**Protein levels across the superficial, middle and deep zones of human knee articular cartilage**

Cryosections of full-thickness knee articular cartilage from older male donors were split by laser microdissection into superficial, middle and deep zones, and each zone was digested and analysed by label-free LC-MS/MS. Articular cartilage has no blood vessels or nerves, and its only cells are chondrocytes, whose matrix and behaviour change with depth from the joint surface. Each zone pools cartilage from donors without osteoarthritis and from osteoarthritis patients undergoing total knee replacement.

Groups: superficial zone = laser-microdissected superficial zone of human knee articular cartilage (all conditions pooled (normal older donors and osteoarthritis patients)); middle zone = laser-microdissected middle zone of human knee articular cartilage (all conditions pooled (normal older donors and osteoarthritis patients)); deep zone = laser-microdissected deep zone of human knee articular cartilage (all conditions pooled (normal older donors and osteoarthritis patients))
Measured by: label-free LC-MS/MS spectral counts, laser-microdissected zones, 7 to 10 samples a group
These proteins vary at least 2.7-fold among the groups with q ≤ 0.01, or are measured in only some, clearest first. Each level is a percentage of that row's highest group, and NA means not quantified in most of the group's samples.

PLA2G2A: superficial zone = 7, middle zone = 28, deep zone = 100; LYZ: superficial zone = 9, middle zone = 67, deep zone = 100; ANG: superficial zone = 12, middle zone = 43, deep zone = 100; ALB: superficial zone = 100, middle zone = 79, deep zone = 7; COL6A2: superficial zone = 100, middle zone = 28, deep zone = 17; C3: superficial zone = 100, middle zone = 19, deep zone = 34; CLU: superficial zone = 33, middle zone = 80, deep zone = 100; COL6A1: superficial zone = 100, middle zone = 50, deep zone = 35; APCS: superficial zone = 100, middle zone = 29, deep zone = NA.

Albumin, complement C3 and serum amyloid P component are highest in the superficial zone, and albumin falls steadily with depth, which fits solutes entering cartilage from the synovial fluid at the joint surface. Both collagen VI chains, components of the pericellular matrix around chondrocytes, also peak superficially. Lysozyme, angiogenin, secreted phospholipase A2 (PLA2G2A) and clusterin instead rise towards the deep zone; these are spectral counts of a small number of proteins from microdissected material, and each zone mixes healthy and osteoarthritic cartilage.